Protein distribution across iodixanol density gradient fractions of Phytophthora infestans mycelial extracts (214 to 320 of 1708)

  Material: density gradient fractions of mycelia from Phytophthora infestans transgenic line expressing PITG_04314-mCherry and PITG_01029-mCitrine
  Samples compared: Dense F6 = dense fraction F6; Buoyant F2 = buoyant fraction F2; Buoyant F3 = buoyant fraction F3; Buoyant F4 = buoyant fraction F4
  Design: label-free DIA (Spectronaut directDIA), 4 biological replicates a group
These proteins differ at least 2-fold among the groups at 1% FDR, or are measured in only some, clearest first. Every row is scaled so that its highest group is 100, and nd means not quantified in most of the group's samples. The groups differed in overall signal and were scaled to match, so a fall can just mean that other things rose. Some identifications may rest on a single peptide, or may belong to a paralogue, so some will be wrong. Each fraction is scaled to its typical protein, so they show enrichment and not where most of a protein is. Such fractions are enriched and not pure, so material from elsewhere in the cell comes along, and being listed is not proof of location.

  conserved hypothetical protein (PITG_18328) [transcript=PITG_18328-t26_1]  Dense F6 = 4, Buoyant F2 = 41, Buoyant F3 = 74, Buoyant F4 = 100
  60S ribosomal protein L18a (PITG_16198) [transcript=PITG_16198-t26_1]  Dense F6 = 100, Buoyant F2 = 9, Buoyant F3 = 11, Buoyant F4 = 14
  proteasome subunit beta type-2, putative (PITG_08014) [transcript=PITG_08014-t26_1]  Dense F6 = 100, Buoyant F2 = 22, Buoyant F3 = 12, Buoyant F4 = 7
  conserved hypothetical protein (PITG_02283) [transcript=PITG_02283-t26_1]  Dense F6 = 6, Buoyant F2 = 61, Buoyant F3 = 100, Buoyant F4 = 89
  DNA-directed RNA polymerase II largest subunit (PITG_21077) [transcript=PITG_21077-t26_1]  Dense F6 = 100, Buoyant F2 = 6, Buoyant F3 = 8, Buoyant F4 = 13
  U3 small nucleolar ribonucleoprotein protein IMP4 (PITG_05630) [transcript=PITG_05630-t26_1]  Dense F6 = 100, Buoyant F2 = 8, Buoyant F3 = 9, Buoyant F4 = 14
  homoserine kinase, putative (PITG_02198) [transcript=PITG_02198-t26_1]  Dense F6 = 7, Buoyant F2 = 53, Buoyant F3 = 86, Buoyant F4 = 100
  conserved hypothetical protein (PITG_00839) [transcript=PITG_00839-t26_1]  Dense F6 = 5, Buoyant F2 = 47, Buoyant F3 = 100, Buoyant F4 = 79
  glycerol-3-phosphate dehydrogenase, mitochondrial precursor (PITG_06719) [transcript=PITG_06719-t26_1]  Dense F6 = 10, Buoyant F2 = 82, Buoyant F3 = 100, Buoyant F4 = 99
  cysteine protease family C01A, putative (PITG_03020) [transcript=PITG_03020-t26_1]  Dense F6 = 8, Buoyant F2 = 53, Buoyant F3 = 100, Buoyant F4 = 93
  cell 5A endo-1,4-betaglucanase, putative (PITG_08613) [transcript=PITG_08613-t26_1]  Dense F6 = 5, Buoyant F2 = 100, Buoyant F3 = 67, Buoyant F4 = 33
  N(2),N(2)-dimethylguanosine tRNA methyltransferase, putative (PITG_10166) [transcript=PITG_10166-t26_1]  Dense F6 = 100, Buoyant F2 = 10, Buoyant F3 = 7, Buoyant F4 = 6
  protein phosphatase 2C, putative (PITG_01775) [transcript=PITG_01775-t26_1]  Dense F6 = 9, Buoyant F2 = 100, Buoyant F3 = 31, Buoyant F4 = 11
  conserved hypothetical protein (PITG_00702) [transcript=PITG_00702-t26_1]  Dense F6 = 4, Buoyant F2 = 70, Buoyant F3 = 100, Buoyant F4 = 59
  60S ribosomal protein L30, putative (PITG_00879) [transcript=PITG_00879-t26_1]  Dense F6 = 100, Buoyant F2 = 5, Buoyant F3 = 5, Buoyant F4 = 7
  endomembrane protein 70-like protein, putative (PITG_06323) [transcript=PITG_06323-t26_1]  Dense F6 = 2, Buoyant F2 = 57, Buoyant F3 = 100, Buoyant F4 = 57
  creatine kinase B-type (PITG_11046) [transcript=PITG_11046-t26_1]  Dense F6 = 9, Buoyant F2 = 94, Buoyant F3 = 100, Buoyant F4 = 83
  proteasome subunit beta, putative (PITG_19535) [transcript=PITG_19535-t26_1]  Dense F6 = 100, Buoyant F2 = 22, Buoyant F3 = 11, Buoyant F4 = 8
  LETM1 and EF-hand domain-containing protein 1, putative (PITG_02515) [transcript=PITG_02515-t26_1]  Dense F6 = 10, Buoyant F2 = 84, Buoyant F3 = 98, Buoyant F4 = 100
  serine palmitoyltransferase, putative (PITG_01605) [transcript=PITG_01605-t26_1]  Dense F6 = 5, Buoyant F2 = 50, Buoyant F3 = 77, Buoyant F4 = 100
  conserved hypothetical protein (PITG_06385) [transcript=PITG_06385-t26_1]  Dense F6 = 6, Buoyant F2 = 78, Buoyant F3 = 97, Buoyant F4 = 100
  mitochondrial-processing peptidase subunit beta (PITG_00203) [transcript=PITG_00203-t26_1]  Dense F6 = 8, Buoyant F2 = 86, Buoyant F3 = 100, Buoyant F4 = 92
  conserved hypothetical protein (PITG_21186) [transcript=PITG_21186-t26_1]  Dense F6 = 6, Buoyant F2 = 44, Buoyant F3 = 78, Buoyant F4 = 100
  putative GPI-anchored serine-rich hypothetical protein (PITG_11689) [transcript=PITG_11689-t26_1]  Dense F6 = 7, Buoyant F2 = 100, Buoyant F3 = 77, Buoyant F4 = 33
  dihydroorotate dehydrogenase, mitochondrial precursor (PITG_01913) [transcript=PITG_01913-t26_1]  Dense F6 = 7, Buoyant F2 = 82, Buoyant F3 = 100, Buoyant F4 = 88
  conserved hypothetical protein (PITG_00437) [transcript=PITG_00437-t26_1]  Dense F6 = 8, Buoyant F2 = 51, Buoyant F3 = 83, Buoyant F4 = 100
  conserved hypothetical protein (PITG_14888) [transcript=PITG_14888-t26_1]  Dense F6 = 4, Buoyant F2 = 39, Buoyant F3 = 66, Buoyant F4 = 100
  conserved hypothetical protein (PITG_10462) [transcript=PITG_10462-t26_1]  Dense F6 = 4, Buoyant F2 = 50, Buoyant F3 = 75, Buoyant F4 = 100
  DNA polymerase alpha catalytic subunit, putative (PITG_08326) [transcript=PITG_08326-t26_1]  Dense F6 = 100, Buoyant F2 = 8, Buoyant F3 = 11, Buoyant F4 = 16
  phosphatidylinositide phosphatase SAC1 (PITG_16132) [transcript=PITG_16132-t26_1]  Dense F6 = 6, Buoyant F2 = 69, Buoyant F3 = 100, Buoyant F4 = 89
  proteasome subunit beta, putative (PITG_09706) [transcript=PITG_09706-t26_1]  Dense F6 = 100, Buoyant F2 = 22, Buoyant F3 = 10, Buoyant F4 = 8
  conserved hypothetical protein (PITG_04774) [transcript=PITG_04774-t26_1]  Dense F6 = 100, Buoyant F2 = 7, Buoyant F3 = 9, Buoyant F4 = 17
  DEAD/DEAH box RNA helicase, putative (PITG_02478) [transcript=PITG_02478-t26_1]  Dense F6 = 100, Buoyant F2 = 5, Buoyant F3 = 8, Buoyant F4 = 16
  avrblb2 family secreted RxLR effector peptide, putative (PITG_18683) [transcript=PITG_18683-t26_1]  Dense F6 = 5, Buoyant F2 = 74, Buoyant F3 = 100, Buoyant F4 = 61
  acyl-CoA dehydrogenase, putative (PITG_02282) [transcript=PITG_02282-t26_1]  Dense F6 = 8, Buoyant F2 = 86, Buoyant F3 = 100, Buoyant F4 = 92
  conserved hypothetical protein (PITG_07340) [transcript=PITG_07340-t26_1]  Dense F6 = 3, Buoyant F2 = 100, Buoyant F3 = 81, Buoyant F4 = 52
  40S ribosomal protein S16 (PITG_14913) [transcript=PITG_14913-t26_1]  Dense F6 = 100, Buoyant F2 = 5, Buoyant F3 = 6, Buoyant F4 = 6
  thioredoxin-like protein (PITG_14917) [transcript=PITG_14917-t26_1]  Dense F6 = 7, Buoyant F2 = 46, Buoyant F3 = 100, Buoyant F4 = 98
  DEAD/DEAH box RNA helicase, putative (PITG_08886) [transcript=PITG_08886-t26_1]  Dense F6 = 100, Buoyant F2 = 3, Buoyant F3 = 4, Buoyant F4 = 8
  conserved hypothetical protein (PITG_12427) [transcript=PITG_12427-t26_1]  Dense F6 = 6, Buoyant F2 = 85, Buoyant F3 = 100, Buoyant F4 = 70
  actin-related protein 2/3 complex subunit, putative (PITG_01846) [transcript=PITG_01846-t26_1]  Dense F6 = 100, Buoyant F2 = 11, Buoyant F3 = 8, Buoyant F4 = 7
  hypothetical protein (PITG_09769) [transcript=PITG_09769-t26_1]  Dense F6 = 7, Buoyant F2 = 81, Buoyant F3 = 99, Buoyant F4 = 100
  60S ribosomal protein L10 (PITG_19121) [transcript=PITG_19121-t26_1]  Dense F6 = 100, Buoyant F2 = 11, Buoyant F3 = 12, Buoyant F4 = 17
  conserved hypothetical protein (PITG_01239) [transcript=PITG_01239-t26_1]  Dense F6 = 6, Buoyant F2 = 100, Buoyant F3 = 78, Buoyant F4 = 51
  Mitochondrial Protein Translocase (MPT) Family (PITG_13250) [transcript=PITG_13250-t26_1]  Dense F6 = 5, Buoyant F2 = 47, Buoyant F3 = 76, Buoyant F4 = 100
  conserved hypothetical protein (PITG_18355) [transcript=PITG_18355-t26_1]  Dense F6 = 100, Buoyant F2 = 5, Buoyant F3 = 5, Buoyant F4 = 6
  26S protease regulatory subunit 4 (PITG_12185) [transcript=PITG_12185-t26_1]  Dense F6 = 100, Buoyant F2 = 16, Buoyant F3 = 11, Buoyant F4 = 12
  conserved hypothetical protein (PITG_18305) [transcript=PITG_18305-t26_1]  Dense F6 = 7, Buoyant F2 = 86, Buoyant F3 = 100, Buoyant F4 = 73
  DNA polymerase subunit alpha B, putative (PITG_05585) [transcript=PITG_05585-t26_1]  Dense F6 = 100, Buoyant F2 = 7, Buoyant F3 = 8, Buoyant F4 = 14
  elongation of very long chain fatty acids protein, putative (PITG_13178) [transcript=PITG_13178-t26_1]  Dense F6 = 7, Buoyant F2 = 49, Buoyant F3 = 79, Buoyant F4 = 100
  conserved hypothetical protein (PITG_02347) [transcript=PITG_02347-t26_1]  Dense F6 = 9, Buoyant F2 = 47, Buoyant F3 = 78, Buoyant F4 = 100
  glucokinase, putative (PITG_06015) [transcript=PITG_06015-t26_1]  Dense F6 = 4, Buoyant F2 = 51, Buoyant F3 = 74, Buoyant F4 = 100
  conserved hypothetical protein (PITG_15568) [transcript=PITG_15568-t26_1]  Dense F6 = 6, Buoyant F2 = 91, Buoyant F3 = 89, Buoyant F4 = 100
  conserved hypothetical protein (PITG_03560) [transcript=PITG_03560-t26_1]  Dense F6 = 100, Buoyant F2 = 5, Buoyant F3 = 7, Buoyant F4 = 11
  26S protease regulatory subunit S10B (PITG_00229) [transcript=PITG_00229-t26_1]  Dense F6 = 100, Buoyant F2 = 13, Buoyant F3 = 11, Buoyant F4 = 12
  conserved hypothetical protein (PITG_11365) [transcript=PITG_11365-t26_1]  Dense F6 = 100, Buoyant F2 = 9, Buoyant F3 = 10, Buoyant F4 = 15
  Mitochondrial Carrier (MC) Family (PITG_12504) [transcript=PITG_12504-t26_1]  Dense F6 = 7, Buoyant F2 = 67, Buoyant F3 = 100, Buoyant F4 = 84
  U3 small nucleolar RNA-associated protein, putative (PITG_02808) [transcript=PITG_02808-t26_1]  Dense F6 = 100, Buoyant F2 = 7, Buoyant F3 = 9, Buoyant F4 = 16
  conserved hypothetical protein (PITG_11009) [transcript=PITG_11009-t26_1]  Dense F6 = 100, Buoyant F2 = 6, Buoyant F3 = 7, Buoyant F4 = 9
  60S ribosomal protein L37a, putative (PITG_10263) [transcript=PITG_10263-t26_1]  Dense F6 = 100, Buoyant F2 = 11, Buoyant F3 = 10, Buoyant F4 = 12
  conserved hypothetical protein (PITG_04283) [transcript=PITG_04283-t26_1]  Dense F6 = 100, Buoyant F2 = 8, Buoyant F3 = 9, Buoyant F4 = 15
  oxidoreductase htatip2-like protein (PITG_08111) [transcript=PITG_08111-t26_1]  Dense F6 = 8, Buoyant F2 = 100, Buoyant F3 = 46, Buoyant F4 = 36
  calnexin, putative (PITG_19537) [transcript=PITG_19537-t26_1]  Dense F6 = 6, Buoyant F2 = 40, Buoyant F3 = 75, Buoyant F4 = 100
  60S ribosomal protein L5 (PITG_20188) [transcript=PITG_20188-t26_1]  Dense F6 = 100, Buoyant F2 = 10, Buoyant F3 = 12, Buoyant F4 = 13
  conserved hypothetical protein (PITG_18312) [transcript=PITG_18312-t26_1]  Dense F6 = 8, Buoyant F2 = 100, Buoyant F3 = 95, Buoyant F4 = 66
  acyl-CoA-binding domain-containing protein, putative (PITG_13768) [transcript=PITG_13768-t26_1]  Dense F6 = 6, Buoyant F2 = 57, Buoyant F3 = 71, Buoyant F4 = 100
  26S protease regulatory subunit 8 (PITG_00613) [transcript=PITG_00613-t26_1]  Dense F6 = 100, Buoyant F2 = 15, Buoyant F3 = 9, Buoyant F4 = 11
  conserved hypothetical protein (PITG_15470) [transcript=PITG_15470-t26_1]  Dense F6 = 100, Buoyant F2 = 5, Buoyant F3 = 12, Buoyant F4 = 24
  conserved hypothetical protein (PITG_06662) [transcript=PITG_06662-t26_1]  Dense F6 = 5, Buoyant F2 = 100, Buoyant F3 = 48, Buoyant F4 = 19
  glucosidase 2 subunit beta-like protein (PITG_10020) [transcript=PITG_10020-t26_1]  Dense F6 = 6, Buoyant F2 = 45, Buoyant F3 = 100, Buoyant F4 = 99
  phenylalanyl-tRNA synthetase alpha chain (PITG_01036) [transcript=PITG_01036-t26_1]  Dense F6 = 100, Buoyant F2 = 17, Buoyant F3 = 10, Buoyant F4 = 9
  pro-apoptotic serine protease nma111-like protein (PITG_09985) [transcript=PITG_09985-t26_1]  Dense F6 = 100, Buoyant F2 = 16, Buoyant F3 = 9, Buoyant F4 = 9
  conserved hypothetical protein (PITG_08703) [transcript=PITG_08703-t26_1]  Dense F6 = 100, Buoyant F2 = 8, Buoyant F3 = 11, Buoyant F4 = 13
  conserved hypothetical protein (PITG_12526) [transcript=PITG_12526-t26_1]  Dense F6 = 5, Buoyant F2 = 100, Buoyant F3 = 30, Buoyant F4 = 6
  ubiquitin-conjugating enzyme E2, putative (PITG_06948) [transcript=PITG_06948-t26_1]  Dense F6 = 6, Buoyant F2 = 56, Buoyant F3 = 80, Buoyant F4 = 100
  26S proteasome non-ATPase regulatory subunit 7 (PITG_11063) [transcript=PITG_11063-t26_1]  Dense F6 = 100, Buoyant F2 = 13, Buoyant F3 = 8, Buoyant F4 = 9
  CLPTM1-like membrane protein, putative (PITG_11701) [transcript=PITG_11701-t26_1]  Dense F6 = 6, Buoyant F2 = 38, Buoyant F3 = 66, Buoyant F4 = 100
  omega-3 fatty acid desaturase, endoplasmic reticulum, putative (PITG_10063) [transcript=PITG_10063-t26_1]  Dense F6 = 11, Buoyant F2 = 41, Buoyant F3 = 67, Buoyant F4 = 100
  ATP-dependent RNA helicase dbp4, putative (PITG_00499) [transcript=PITG_00499-t26_1]  Dense F6 = 100, Buoyant F2 = 8, Buoyant F3 = 12, Buoyant F4 = 17
  mitochondrial-processing peptidase subunit alpha, putative (PITG_04726) [transcript=PITG_04726-t26_1]  Dense F6 = 10, Buoyant F2 = 81, Buoyant F3 = 100, Buoyant F4 = 90
  transcription initiation factor TFIID subunit 1, putative (PITG_02547) [transcript=PITG_02547-t26_1]  Dense F6 = 100, Buoyant F2 = 5, Buoyant F3 = 9, Buoyant F4 = 17
  deoxyribodipyrimidine photolyase, putative (PITG_20715) [transcript=PITG_20715-t26_1]  Dense F6 = 100, Buoyant F2 = 6, Buoyant F3 = 6, Buoyant F4 = 12
  conserved hypothetical protein (PITG_06215) [transcript=PITG_06215-t26_1]  Dense F6 = 5, Buoyant F2 = 67, Buoyant F3 = 89, Buoyant F4 = 100
  conserved hypothetical protein (PITG_11565) [transcript=PITG_11565-t26_1]  Dense F6 = 100, Buoyant F2 = 8, Buoyant F3 = 5, Buoyant F4 = 4
  conserved hypothetical protein (PITG_00314) [transcript=PITG_00314-t26_1]  Dense F6 = 9, Buoyant F2 = 72, Buoyant F3 = 100, Buoyant F4 = 87
  conserved hypothetical protein (PITG_00070) [transcript=PITG_00070-t26_1]  Dense F6 = 6, Buoyant F2 = 38, Buoyant F3 = 79, Buoyant F4 = 100
  conserved hypothetical protein (PITG_11705) [transcript=PITG_11705-t26_1]  Dense F6 = 4, Buoyant F2 = 40, Buoyant F3 = 83, Buoyant F4 = 100
  conserved hypothetical protein (PITG_09436) [transcript=PITG_09436-t26_1]  Dense F6 = 5, Buoyant F2 = 69, Buoyant F3 = 100, Buoyant F4 = 96
  cobalamin synthesis protein, putative (PITG_20907) [transcript=PITG_20907-t26_1]  Dense F6 = 6, Buoyant F2 = 35, Buoyant F3 = 56, Buoyant F4 = 100
  stomatin-like protein (PITG_02802) [transcript=PITG_02802-t26_1]  Dense F6 = 8, Buoyant F2 = 79, Buoyant F3 = 95, Buoyant F4 = 100
  conserved hypothetical protein (PITG_20288) [transcript=PITG_20288-t26_1]  Dense F6 = 6, Buoyant F2 = 31, Buoyant F3 = 42, Buoyant F4 = 100
  5A endo-1,4-betaglucanase, putative (PITG_05011) [transcript=PITG_05011-t26_1]  Dense F6 = 5, Buoyant F2 = 100, Buoyant F3 = 73, Buoyant F4 = 51
  pre-mRNA-processing factor, putative (PITG_09956) [transcript=PITG_09956-t26_1]  Dense F6 = 100, Buoyant F2 = 9, Buoyant F3 = 12, Buoyant F4 = 15
  cryptochrome, putative (PITG_16104) [transcript=PITG_16104-t26_1]  Dense F6 = 100, Buoyant F2 = 10, Buoyant F3 = 5, Buoyant F4 = 7
  PpiC-type peptidyl-prolyl cis-trans isomerase, putative (PITG_10711) [transcript=PITG_10711-t26_1]  Dense F6 = 8, Buoyant F2 = 42, Buoyant F3 = 84, Buoyant F4 = 100
  proteasome subunit alpha, putative (PITG_10929) [transcript=PITG_10929-t26_1]  Dense F6 = 100, Buoyant F2 = 29, Buoyant F3 = 14, Buoyant F4 = 9
  DNA polymerase epsilon catalytic subunit, putative (PITG_15505) [transcript=PITG_15505-t26_1]  Dense F6 = 100, Buoyant F2 = 7, Buoyant F3 = 10, Buoyant F4 = 16
  conserved hypothetical protein (PITG_03177) [transcript=PITG_03177-t26_1]  Dense F6 = 6, Buoyant F2 = 75, Buoyant F3 = 85, Buoyant F4 = 100
  thioredoxin-like protein (PITG_10972) [transcript=PITG_10972-t26_1]  Dense F6 = 9, Buoyant F2 = 54, Buoyant F3 = 96, Buoyant F4 = 100
  conserved hypothetical protein (PITG_11474) [transcript=PITG_11474-t26_1]  Dense F6 = 9, Buoyant F2 = 62, Buoyant F3 = 89, Buoyant F4 = 100
  Hect domain-containing protein, putative (PITG_13803) [transcript=PITG_13803-t26_1]  Dense F6 = 100, Buoyant F2 = 6, Buoyant F3 = 9, Buoyant F4 = 19
  conserved hypothetical protein (PITG_06342) [transcript=PITG_06342-t26_1]  Dense F6 = 100, Buoyant F2 = 6, Buoyant F3 = 11, Buoyant F4 = 18
  lipase, putative (PITG_17325) [transcript=PITG_17325-t26_1]  Dense F6 = 3, Buoyant F2 = 40, Buoyant F3 = 60, Buoyant F4 = 100
  26S proteasome non-ATPase regulatory subunit 2 (PITG_03081) [transcript=PITG_03081-t26_1]  Dense F6 = 100, Buoyant F2 = 16, Buoyant F3 = 11, Buoyant F4 = 9
  coproporphyrinogen III oxidase (PITG_18298) [transcript=PITG_18298-t26_1]  Dense F6 = 8, Buoyant F2 = 100, Buoyant F3 = 100, Buoyant F4 = 91
  protein disulfide-isomerase, putative (PITG_21378) [transcript=PITG_21378-t26_1]  Dense F6 = 9, Buoyant F2 = 45, Buoyant F3 = 93, Buoyant F4 = 100
  DEAD/DEAH box RNA helicase, putative (PITG_03301) [transcript=PITG_03301-t26_1]  Dense F6 = 100, Buoyant F2 = 8, Buoyant F3 = 8, Buoyant F4 = 14